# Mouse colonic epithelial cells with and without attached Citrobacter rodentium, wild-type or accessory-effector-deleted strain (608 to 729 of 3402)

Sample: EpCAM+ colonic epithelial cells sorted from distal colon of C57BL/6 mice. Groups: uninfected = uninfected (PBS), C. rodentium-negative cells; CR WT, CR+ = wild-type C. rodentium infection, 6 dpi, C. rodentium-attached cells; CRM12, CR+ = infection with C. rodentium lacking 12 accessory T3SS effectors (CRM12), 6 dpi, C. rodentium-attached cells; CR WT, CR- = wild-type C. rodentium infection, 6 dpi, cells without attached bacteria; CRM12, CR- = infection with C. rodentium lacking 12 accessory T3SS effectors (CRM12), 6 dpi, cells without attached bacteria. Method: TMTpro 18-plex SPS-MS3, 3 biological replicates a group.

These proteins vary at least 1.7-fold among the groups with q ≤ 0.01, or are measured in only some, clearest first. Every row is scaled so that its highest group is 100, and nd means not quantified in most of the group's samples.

Putative glucose-6-phosphate 1-epimerase (ROD_12721) [D2TUI3] from Citrobacter rodentium: uninfected = nd, CR WT, CR+ = 100, CRM12, CR+ = 29, CR WT, CR- = nd, CRM12, CR- = nd; Nicotinate phosphoribosyltransferase (pncB) [D2TS68] from Citrobacter rodentium: uninfected = nd, CR WT, CR+ = 100, CRM12, CR+ = 28, CR WT, CR- = nd, CRM12, CR- = nd; Ribosome-associated inhibitor A (raiA) [D2TUL2] from Citrobacter rodentium: uninfected = nd, CR WT, CR+ = 100, CRM12, CR+ = 21, CR WT, CR- = nd, CRM12, CR- = nd; Purine nucleoside phosphorylase (Pnp) [P23492] from Mus musculus: uninfected = 100, CR WT, CR+ = 30, CRM12, CR+ = 31, CR WT, CR- = 47, CRM12, CR- = 49; Dihydroxy-acid dehydratase (ilvD) [D2TH75] from Citrobacter rodentium: uninfected = nd, CR WT, CR+ = 100, CRM12, CR+ = 26, CR WT, CR- = nd, CRM12, CR- = nd; tRNA 5-methylaminomethyl-2-thiouridine biosynthesis bifunctional protein MnmC (mnmC) [D2THP8] from Citrobacter rodentium: uninfected = nd, CR WT, CR+ = 100, CRM12, CR+ = 27, CR WT, CR- = nd, CRM12, CR- = nd; 30S ribosomal protein S1 (rpsA) [D2TS47] from Citrobacter rodentium: uninfected = nd, CR WT, CR+ = 100, CRM12, CR+ = 27, CR WT, CR- = nd, CRM12, CR- = nd; ADP-ribosyl cyclase/cyclic ADP-ribose hydrolase 1 (Cd38) [P56528] from Mus musculus: uninfected = 34, CR WT, CR+ = 100, CRM12, CR+ = 82, CR WT, CR- = 75, CRM12, CR- = 79; Inorganic pyrophosphatase (Ppa1) [Q9D819] from Mus musculus: uninfected = 100, CR WT, CR+ = 40, CRM12, CR+ = 43, CR WT, CR- = 31, CRM12, CR- = 38; Putative exported protein (ROD_05091) [D2TLT1] from Citrobacter rodentium: uninfected = nd, CR WT, CR+ = 100, CRM12, CR+ = 25, CR WT, CR- = nd, CRM12, CR- = nd; 50S ribosomal protein L21 (rplU) [D2TP96] from Citrobacter rodentium: uninfected = nd, CR WT, CR+ = 100, CRM12, CR+ = 29, CR WT, CR- = nd, CRM12, CR- = nd; 30S ribosomal protein S20 (rpsT) [D2TGI6] from Citrobacter rodentium: uninfected = nd, CR WT, CR+ = 100, CRM12, CR+ = 29, CR WT, CR- = nd, CRM12, CR- = nd; Selenoprotein YdfZ (ROD_14861) [D2TIC3] from Citrobacter rodentium: uninfected = nd, CR WT, CR+ = 100, CRM12, CR+ = 24, CR WT, CR- = nd, CRM12, CR- = nd; Energy-dependent translational throttle protein EttA (ettA) [D2TTP5] from Citrobacter rodentium: uninfected = nd, CR WT, CR+ = 100, CRM12, CR+ = 30, CR WT, CR- = nd, CRM12, CR- = nd; Hydrogen peroxide-inducible regulon activator (oxyR) [D2TTI9] from Citrobacter rodentium: uninfected = nd, CR WT, CR+ = 100, CRM12, CR+ = 25, CR WT, CR- = nd, CRM12, CR- = nd; Tryptophan synthase alpha chain (trpA) [D2TL53] from Citrobacter rodentium: uninfected = nd, CR WT, CR+ = 100, CRM12, CR+ = 29, CR WT, CR- = nd, CRM12, CR- = nd; Something about silencing protein 10 (Utp3) [Q9JI13] from Mus musculus: uninfected = 28, CR WT, CR+ = 52, CRM12, CR+ = 64, CR WT, CR- = 100, CRM12, CR- = 95; ATP-dependent Clp protease ATP-binding subunit (clpA) [D2TR81] from Citrobacter rodentium: uninfected = nd, CR WT, CR+ = 100, CRM12, CR+ = 29, CR WT, CR- = nd, CRM12, CR- = nd; Methionyl-tRNA formyltransferase (fmt) [D2TNA0] from Citrobacter rodentium: uninfected = nd, CR WT, CR+ = 100, CRM12, CR+ = 23, CR WT, CR- = nd, CRM12, CR- = nd; Protein MAK16 homolog (Mak16) [Q8BGS0] from Mus musculus: uninfected = 26, CR WT, CR+ = 51, CRM12, CR+ = 57, CR WT, CR- = 100, CRM12, CR- = 77; Malate dehydrogenase (mdh) [D2TNF1] from Citrobacter rodentium: uninfected = nd, CR WT, CR+ = 100, CRM12, CR+ = 22, CR WT, CR- = nd, CRM12, CR- = nd; 3-isopropylmalate dehydratase small subunit (leuD) [D2TGG1] from Citrobacter rodentium: uninfected = nd, CR WT, CR+ = 100, CRM12, CR+ = 25, CR WT, CR- = nd, CRM12, CR- = nd; Stearoyl-CoA desaturase 2 (Scd2) [P13011] from Mus musculus: uninfected = 21, CR WT, CR+ = 62, CRM12, CR+ = 62, CR WT, CR- = 100, CRM12, CR- = 73; Putative organic solvent tolerance protein (ROD_46281) [D2TP90] from Citrobacter rodentium: uninfected = nd, CR WT, CR+ = 100, CRM12, CR+ = 22, CR WT, CR- = nd, CRM12, CR- = nd; Pseudouridine synthase (rsuA) [D2TS96] from Citrobacter rodentium: uninfected = nd, CR WT, CR+ = 100, CRM12, CR+ = 22, CR WT, CR- = nd, CRM12, CR- = nd; Diguanylate cyclase DosC (yddV) [D2TII3] from Citrobacter rodentium: uninfected = nd, CR WT, CR+ = 100, CRM12, CR+ = 25, CR WT, CR- = nd, CRM12, CR- = nd; Magnesium and cobalt efflux protein (corC) [D2TNH4] from Citrobacter rodentium: uninfected = nd, CR WT, CR+ = 100, CRM12, CR+ = 30, CR WT, CR- = nd, CRM12, CR- = nd; Succinate--CoA ligase (sucC) [D2TPD2] from Citrobacter rodentium: uninfected = nd, CR WT, CR+ = 100, CRM12, CR+ = 27, CR WT, CR- = nd, CRM12, CR- = nd; Protein cordon-bleu (Cobl) [Q5NBX1] from Mus musculus: uninfected = 100, CR WT, CR+ = 58, CRM12, CR+ = 61, CR WT, CR- = 32, CRM12, CR- = 45; Protachykinin-1 (Tac1) [P41539] from Mus musculus: uninfected = 21, CR WT, CR+ = 78, CRM12, CR+ = 74, CR WT, CR- = 100, CRM12, CR- = 86.
30S ribosomal protein S5 (rpsE) [D2TN84] from Citrobacter rodentium: uninfected = nd, CR WT, CR+ = 100, CRM12, CR+ = 29, CR WT, CR- = nd, CRM12, CR- = nd; WD repeat-containing protein 46 (Wdr46) [Q9Z0H1] from Mus musculus: uninfected = 28, CR WT, CR+ = 47, CRM12, CR+ = 54, CR WT, CR- = 100, CRM12, CR- = 85; Glutathione S-transferase Mu 1 (Gstm1) [P10649] from Mus musculus: uninfected = 100, CR WT, CR+ = 32, CRM12, CR+ = 39, CR WT, CR- = 31, CRM12, CR- = 35; N-acetyl-D-glucosamine kinase (Nagk) [Q9QZ08] from Mus musculus: uninfected = 100, CR WT, CR+ = 26, CRM12, CR+ = 31, CR WT, CR- = 49, CRM12, CR- = 47; Solute carrier organic anion transporter family member 2A1 (Slco2a1) [Q9EPT5] from Mus musculus: uninfected = 60, CR WT, CR+ = 100, CRM12, CR+ = 90, CR WT, CR- = 30, CRM12, CR- = 35; Oxygen-insensitive NAD(P)H nitroreductase (nfnB) [D2TMK4] from Citrobacter rodentium: uninfected = nd, CR WT, CR+ = 100, CRM12, CR+ = 25, CR WT, CR- = nd, CRM12, CR- = nd; 50S ribosomal protein L11 (rplK) [D2TTH5] from Citrobacter rodentium: uninfected = nd, CR WT, CR+ = 100, CRM12, CR+ = 30, CR WT, CR- = nd, CRM12, CR- = nd; U3 small nucleolar ribonucleoprotein protein IMP4 (Imp4) [Q8VHZ7] from Mus musculus: uninfected = 30, CR WT, CR+ = 45, CRM12, CR+ = 50, CR WT, CR- = 100, CRM12, CR- = 79; Protein HflK (hflK) [D2TN11] from Citrobacter rodentium: uninfected = nd, CR WT, CR+ = 100, CRM12, CR+ = 32, CR WT, CR- = nd, CRM12, CR- = nd; Nucleoside diphosphate kinase (ndk) [D2TTE5] from Citrobacter rodentium: uninfected = nd, CR WT, CR+ = 100, CRM12, CR+ = 28, CR WT, CR- = nd, CRM12, CR- = nd; U3 small nucleolar RNA-associated protein 14 homolog A (Utp14a) [Q640M1] from Mus musculus: uninfected = 29, CR WT, CR+ = 49, CRM12, CR+ = 51, CR WT, CR- = 100, CRM12, CR- = 83; RNA cytidine acetyltransferase (Nat10) [Q8K224] from Mus musculus: uninfected = 31, CR WT, CR+ = 54, CRM12, CR+ = 59, CR WT, CR- = 100, CRM12, CR- = 85; Small-conductance mechanosensitive channel (mscS) [D2TTP2] from Citrobacter rodentium: uninfected = nd, CR WT, CR+ = 100, CRM12, CR+ = 27, CR WT, CR- = nd, CRM12, CR- = nd; Dihydroorotase (pyrC) [D2TT69] from Citrobacter rodentium: uninfected = nd, CR WT, CR+ = 100, CRM12, CR+ = 23, CR WT, CR- = nd, CRM12, CR- = nd; 2,5-diketo-D-gluconic acid reductase A (dkgA) [D2TQY0] from Citrobacter rodentium: uninfected = nd, CR WT, CR+ = 100, CRM12, CR+ = 25, CR WT, CR- = nd, CRM12, CR- = nd; 50S ribosomal protein L15 (rplO) [D2TN86] from Citrobacter rodentium: uninfected = nd, CR WT, CR+ = 100, CRM12, CR+ = 27, CR WT, CR- = nd, CRM12, CR- = nd; Transducin beta-like protein 3 (Tbl3) [Q8C4J7] from Mus musculus: uninfected = 29, CR WT, CR+ = 45, CRM12, CR+ = 52, CR WT, CR- = 100, CRM12, CR- = 79; Phosphoenolpyruvate-protein phosphotransferase (ptsI) [D2TSF4] from Citrobacter rodentium: uninfected = nd, CR WT, CR+ = 100, CRM12, CR+ = 28, CR WT, CR- = nd, CRM12, CR- = nd; 30S ribosomal protein S12 (rpsL) [D2TMF8] from Citrobacter rodentium: uninfected = nd, CR WT, CR+ = 100, CRM12, CR+ = 27, CR WT, CR- = nd, CRM12, CR- = nd; Acyl carrier protein (acpP) [D2TTS8] from Citrobacter rodentium: uninfected = nd, CR WT, CR+ = 100, CRM12, CR+ = 25, CR WT, CR- = nd, CRM12, CR- = nd; S-adenosylmethionine synthase (metK) [D2TTL7] from Citrobacter rodentium: uninfected = nd, CR WT, CR+ = 100, CRM12, CR+ = 28, CR WT, CR- = nd, CRM12, CR- = nd; Transcription termination factor Rho (rho) [D2TH62] from Citrobacter rodentium: uninfected = nd, CR WT, CR+ = 100, CRM12, CR+ = 27, CR WT, CR- = nd, CRM12, CR- = nd; Cytoplasmic aconitate hydratase (Aco1) [P28271] from Mus musculus: uninfected = 100, CR WT, CR+ = 29, CRM12, CR+ = 32, CR WT, CR- = 51, CRM12, CR- = 54; Cadherin EGF LAG seven-pass G-type receptor 1 (Celsr1) [O35161] from Mus musculus: uninfected = 34, CR WT, CR+ = 70, CRM12, CR+ = 71, CR WT, CR- = 100, CRM12, CR- = 94; Flavin reductase (NADPH) (Blvrb) [Q923D2] from Mus musculus: uninfected = 100, CR WT, CR+ = 38, CRM12, CR+ = 32, CR WT, CR- = 37, CRM12, CR- = 40; Homoserine kinase (thrB) [D2TGH7] from Citrobacter rodentium: uninfected = nd, CR WT, CR+ = 100, CRM12, CR+ = 28, CR WT, CR- = nd, CRM12, CR- = nd; Plastin-1 (Pls1) [Q3V0K9] from Mus musculus: uninfected = 100, CR WT, CR+ = 39, CRM12, CR+ = 44, CR WT, CR- = 29, CRM12, CR- = 42; Citrate synthase (gltA) [D2TPC5] from Citrobacter rodentium: uninfected = nd, CR WT, CR+ = 100, CRM12, CR+ = 22, CR WT, CR- = nd, CRM12, CR- = nd; Sideroflexin-5 (Sfxn5) [Q925N0] from Mus musculus: uninfected = 100, CR WT, CR+ = 36, CRM12, CR+ = 48, CR WT, CR- = 35, CRM12, CR- = 41; DUF1971 domain-containing protein (ROD_18341) [D2TM12] from Citrobacter rodentium: uninfected = nd, CR WT, CR+ = 100, CRM12, CR+ = 25, CR WT, CR- = nd, CRM12, CR- = nd.
Toll-like receptor 2 (Tlr2) [Q9QUN7] from Mus musculus: uninfected = 32, CR WT, CR+ = 69, CRM12, CR+ = 53, CR WT, CR- = 100, CRM12, CR- = 77; Biotin carboxyl carrier protein of acetyl-CoA carboxylase (accB) [D2TNC6] from Citrobacter rodentium: uninfected = nd, CR WT, CR+ = 100, CRM12, CR+ = 28, CR WT, CR- = nd, CRM12, CR- = nd; D-lactate dehydrogenase (ldhA) [D2TK63] from Citrobacter rodentium: uninfected = nd, CR WT, CR+ = 100, CRM12, CR+ = 22, CR WT, CR- = nd, CRM12, CR- = nd; 3-phosphoshikimate 1-carboxyvinyltransferase (aroA) [D2TS45] from Citrobacter rodentium: uninfected = nd, CR WT, CR+ = 100, CRM12, CR+ = 28, CR WT, CR- = nd, CRM12, CR- = nd; Arabinose 5-phosphate isomerase (srlQ) [D2TLF0] from Citrobacter rodentium: uninfected = nd, CR WT, CR+ = 100, CRM12, CR+ = 26, CR WT, CR- = nd, CRM12, CR- = nd; Acetate kinase (ackA) [D2TH35] from Citrobacter rodentium: uninfected = nd, CR WT, CR+ = 100, CRM12, CR+ = 26, CR WT, CR- = nd, CRM12, CR- = nd; U3 small nucleolar RNA-associated protein 18 homolog (Utp18) [Q5SSI6] from Mus musculus: uninfected = 29, CR WT, CR+ = 49, CRM12, CR+ = 52, CR WT, CR- = 100, CRM12, CR- = 87; 28S rRNA (cytosine-C(5))-methyltransferase (Nop2) [Q922K7] from Mus musculus: uninfected = 30, CR WT, CR+ = 51, CRM12, CR+ = 55, CR WT, CR- = 100, CRM12, CR- = 85; Glyceraldehyde-3-phosphate dehydrogenase (gapA) [D2TUI4] from Citrobacter rodentium: uninfected = nd, CR WT, CR+ = 100, CRM12, CR+ = 27, CR WT, CR- = nd, CRM12, CR- = nd; Transcription elongation factor GreA (greA) [D2TPA2] from Citrobacter rodentium: uninfected = nd, CR WT, CR+ = 100, CRM12, CR+ = 27, CR WT, CR- = nd, CRM12, CR- = nd; 30S ribosomal protein S4 (rpsD) [D2TN91] from Citrobacter rodentium: uninfected = nd, CR WT, CR+ = 100, CRM12, CR+ = 29, CR WT, CR- = nd, CRM12, CR- = nd; Elongation factor Ts (tsf) [D2TI57] from Citrobacter rodentium: uninfected = nd, CR WT, CR+ = 100, CRM12, CR+ = 28, CR WT, CR- = nd, CRM12, CR- = nd; 4-hydroxy-3-methylbut-2-enyl diphosphate reductase (ispH) [D2TGK7] from Citrobacter rodentium: uninfected = nd, CR WT, CR+ = 100, CRM12, CR+ = 29, CR WT, CR- = nd, CRM12, CR- = nd; Histone-lysine N-methyltransferase SUV39H1 (Suv39h1) [O54864] from Mus musculus: uninfected = 23, CR WT, CR+ = 36, CRM12, CR+ = 28, CR WT, CR- = 100, CRM12, CR- = 68; Bifunctional aspartokinase/homoserine dehydrogenase (thrA) [D2TGQ2] from Citrobacter rodentium: uninfected = nd, CR WT, CR+ = 100, CRM12, CR+ = 27, CR WT, CR- = nd, CRM12, CR- = nd; D-3-phosphoglycerate dehydrogenase (serA) [D2TS03] from Citrobacter rodentium: uninfected = nd, CR WT, CR+ = 100, CRM12, CR+ = 24, CR WT, CR- = nd, CRM12, CR- = nd; 1-(5-phosphoribosyl)-5-[(5-phosphoribosylamino)methylideneamino] imidazole-4-carboxamide isomerase (hisA) [D2TQH9] from Citrobacter rodentium: uninfected = nd, CR WT, CR+ = 100, CRM12, CR+ = 30, CR WT, CR- = nd, CRM12, CR- = nd; Probable phosphatase ROD_10921 (ROD_10921) [D2TT41] from Citrobacter rodentium: uninfected = nd, CR WT, CR+ = 100, CRM12, CR+ = 26, CR WT, CR- = nd, CRM12, CR- = nd; 50S ribosomal protein L16 (rplP) [D2TMJ0] from Citrobacter rodentium: uninfected = nd, CR WT, CR+ = 100, CRM12, CR+ = 28, CR WT, CR- = nd, CRM12, CR- = nd; Alpha-1,4 glucan phosphorylase (glgP) [D2TLL2] from Citrobacter rodentium: uninfected = nd, CR WT, CR+ = 100, CRM12, CR+ = 32, CR WT, CR- = nd, CRM12, CR- = nd; Glutathione S-transferase A4 (Gsta4) [P24472] from Mus musculus: uninfected = 100, CR WT, CR+ = 28, CRM12, CR+ = 35, CR WT, CR- = 44, CRM12, CR- = 50; Putative membrane protein (ROD_47891) [D2TR02] from Citrobacter rodentium: uninfected = nd, CR WT, CR+ = 100, CRM12, CR+ = 29, CR WT, CR- = nd, CRM12, CR- = nd; MKI67 FHA domain-interacting nucleolar phosphoprotein (Nifk) [Q91VE6] from Mus musculus: uninfected = 28, CR WT, CR+ = 50, CRM12, CR+ = 54, CR WT, CR- = 100, CRM12, CR- = 84; Octaprenyl-diphosphate synthase (ispB) [D2TP95] from Citrobacter rodentium: uninfected = nd, CR WT, CR+ = 100, CRM12, CR+ = 25, CR WT, CR- = nd, CRM12, CR- = nd; Translation initiation factor IF-3 (infC) [D2TGT8] from Citrobacter rodentium: uninfected = nd, CR WT, CR+ = 100, CRM12, CR+ = 28, CR WT, CR- = nd, CRM12, CR- = nd; Pyruvate kinase (pykA) [D2TMU2] from Citrobacter rodentium: uninfected = nd, CR WT, CR+ = 100, CRM12, CR+ = 26, CR WT, CR- = nd, CRM12, CR- = nd; DDB1- and CUL4-associated factor 13 (Dcaf13) [Q6PAC3] from Mus musculus: uninfected = 30, CR WT, CR+ = 49, CRM12, CR+ = 53, CR WT, CR- = 100, CRM12, CR- = 78; Glutathione S-transferase Mu 3 (Gstm3) [P19639] from Mus musculus: uninfected = 100, CR WT, CR+ = 27, CRM12, CR+ = 31, CR WT, CR- = 36, CRM12, CR- = 35; TonB-dependent receptor for Fe(III)-coprogen Fe(III)-ferrioxamine B and Fe(III)-rhodotrulic acid (fhuE) [D2TTT6] from Citrobacter rodentium: uninfected = nd, CR WT, CR+ = 100, CRM12, CR+ = 25, CR WT, CR- = nd, CRM12, CR- = nd; Thioredoxin-like protein (ROD_05471) [D2TLW6] from Citrobacter rodentium: uninfected = nd, CR WT, CR+ = 100, CRM12, CR+ = 29, CR WT, CR- = nd, CRM12, CR- = nd.
Ribosome biogenesis protein WDR12 (Wdr12) [Q9JJA4] from Mus musculus: uninfected = 29, CR WT, CR+ = 45, CRM12, CR+ = 47, CR WT, CR- = 100, CRM12, CR- = 75; Methionine--tRNA ligase (metG) [D2TQQ2] from Citrobacter rodentium: uninfected = nd, CR WT, CR+ = 100, CRM12, CR+ = 28, CR WT, CR- = nd, CRM12, CR- = nd; Cell division protein FtsZ (ftsZ) [D2TGN2] from Citrobacter rodentium: uninfected = nd, CR WT, CR+ = 100, CRM12, CR+ = 28, CR WT, CR- = nd, CRM12, CR- = nd; Probable cytosol aminopeptidase (pepA) [D2TNY7] from Citrobacter rodentium: uninfected = nd, CR WT, CR+ = 100, CRM12, CR+ = 28, CR WT, CR- = nd, CRM12, CR- = nd; S-ribosylhomocysteine lyase (luxS) [D2TLG6] from Citrobacter rodentium: uninfected = nd, CR WT, CR+ = 100, CRM12, CR+ = 22, CR WT, CR- = nd, CRM12, CR- = nd; Cytochrome b-245 light chain (Cyba) [Q61462] from Mus musculus: uninfected = 27, CR WT, CR+ = 50, CRM12, CR+ = 48, CR WT, CR- = 100, CRM12, CR- = 70; Putative exported protein (ROD_50771) [D2TTP4] from Citrobacter rodentium: uninfected = nd, CR WT, CR+ = 100, CRM12, CR+ = 25, CR WT, CR- = nd, CRM12, CR- = nd; Putative zinc-binding dehydrogenase (ROD_45631) [D2TNC9] from Citrobacter rodentium: uninfected = nd, CR WT, CR+ = 100, CRM12, CR+ = 22, CR WT, CR- = nd, CRM12, CR- = nd; NH(3)-dependent NAD(+) synthetase (nadE) [D2TGR6] from Citrobacter rodentium: uninfected = nd, CR WT, CR+ = 100, CRM12, CR+ = 25, CR WT, CR- = nd, CRM12, CR- = nd; GTP-binding protein 4 (Gtpbp4) [Q99ME9] from Mus musculus: uninfected = 31, CR WT, CR+ = 49, CRM12, CR+ = 55, CR WT, CR- = 100, CRM12, CR- = 81; T3SS chaperone CesT (cesT) [D2TKE7] from Citrobacter rodentium: uninfected = nd, CR WT, CR+ = 100, CRM12, CR+ = 25, CR WT, CR- = nd, CRM12, CR- = nd; ABC transporter, substrate-binding protein (ROD_23081) [D2TRK9] from Citrobacter rodentium: uninfected = nd, CR WT, CR+ = 100, CRM12, CR+ = 26, CR WT, CR- = nd, CRM12, CR- = nd; DNA gyrase subunit B (gyrB) [D2THW4] from Citrobacter rodentium: uninfected = nd, CR WT, CR+ = 100, CRM12, CR+ = 28, CR WT, CR- = nd, CRM12, CR- = nd; Serine--tRNA ligase (serS) [D2TS25] from Citrobacter rodentium: uninfected = nd, CR WT, CR+ = 100, CRM12, CR+ = 29, CR WT, CR- = nd, CRM12, CR- = nd; Active regulator of SIRT1 (Rps19bp1) [Q8C6B9] from Mus musculus: uninfected = 29, CR WT, CR+ = 41, CRM12, CR+ = 47, CR WT, CR- = 100, CRM12, CR- = 87; Aldose 1-epimerase (galM) [D2TPG0] from Citrobacter rodentium: uninfected = nd, CR WT, CR+ = 100, CRM12, CR+ = 25, CR WT, CR- = nd, CRM12, CR- = nd; PIN2/TERF1-interacting telomerase inhibitor 1 (Pinx1) [Q9CZX5] from Mus musculus: uninfected = 29, CR WT, CR+ = 55, CRM12, CR+ = 57, CR WT, CR- = 100, CRM12, CR- = 92; Thiol peroxidase (tpx) [D2TK94] from Citrobacter rodentium: uninfected = nd, CR WT, CR+ = 100, CRM12, CR+ = 26, CR WT, CR- = nd, CRM12, CR- = nd; Rho GTPase-activating protein 27 (Arhgap27) [A2AB59] from Mus musculus: uninfected = 100, CR WT, CR+ = 44, CRM12, CR+ = 42, CR WT, CR- = 32, CRM12, CR- = 35; Oligoribonuclease (orn) [D2TMC1] from Citrobacter rodentium: uninfected = nd, CR WT, CR+ = 100, CRM12, CR+ = 20, CR WT, CR- = nd, CRM12, CR- = nd; FMN dependent NADH:quinone oxidoreductase (azoR) [D2TJH3] from Citrobacter rodentium: uninfected = nd, CR WT, CR+ = 100, CRM12, CR+ = 27, CR WT, CR- = nd, CRM12, CR- = nd; Sulfite reductase (cysJ) [D2TKK0] from Citrobacter rodentium: uninfected = nd, CR WT, CR+ = 100, CRM12, CR+ = 29, CR WT, CR- = nd, CRM12, CR- = nd; Type 2 GTP cyclohydrolase I (ROD_07101) [D2TNL5] from Citrobacter rodentium: uninfected = nd, CR WT, CR+ = 100, CRM12, CR+ = 31, CR WT, CR- = nd, CRM12, CR- = nd; Ribonuclease R (rnr) [D2TN16] from Citrobacter rodentium: uninfected = nd, CR WT, CR+ = 100, CRM12, CR+ = 32, CR WT, CR- = nd, CRM12, CR- = nd; Thiol:disulfide interchange protein (dsbC) [D2TS21] from Citrobacter rodentium: uninfected = nd, CR WT, CR+ = 100, CRM12, CR+ = 25, CR WT, CR- = nd, CRM12, CR- = nd; 50S ribosomal protein L29 (rpmC) [D2TMJ1] from Citrobacter rodentium: uninfected = nd, CR WT, CR+ = 100, CRM12, CR+ = 23, CR WT, CR- = nd, CRM12, CR- = nd; Probable aminopeptidase NPEPL1 (Npepl1) [Q6NSR8] from Mus musculus: uninfected = 100, CR WT, CR+ = 23, CRM12, CR+ = 27, CR WT, CR- = 41, CRM12, CR- = 38; Ribosomal RNA-processing protein 7 homolog A (Rrp7a) [Q9D1C9] from Mus musculus: uninfected = 28, CR WT, CR+ = 48, CRM12, CR+ = 50, CR WT, CR- = 100, CRM12, CR- = 88; Pyridoxine 5'-phosphate synthase (pdxJ) [D2TU21] from Citrobacter rodentium: uninfected = nd, CR WT, CR+ = 100, CRM12, CR+ = 30, CR WT, CR- = nd, CRM12, CR- = nd; All trans-polyprenyl-diphosphate synthase PDSS2 (Pdss2) [Q33DR3] from Mus musculus: uninfected = 34, CR WT, CR+ = 74, CRM12, CR+ = 78, CR WT, CR- = 98, CRM12, CR- = 100.
Alanine--tRNA ligase (alaS) [D2TLG1] from Citrobacter rodentium: uninfected = nd, CR WT, CR+ = 100, CRM12, CR+ = 29, CR WT, CR- = nd, CRM12, CR- = nd; Probable rRNA-processing protein EBP2 (Ebna1bp2) [Q9D903] from Mus musculus: uninfected = 28, CR WT, CR+ = 50, CRM12, CR+ = 52, CR WT, CR- = 100, CRM12, CR- = 87.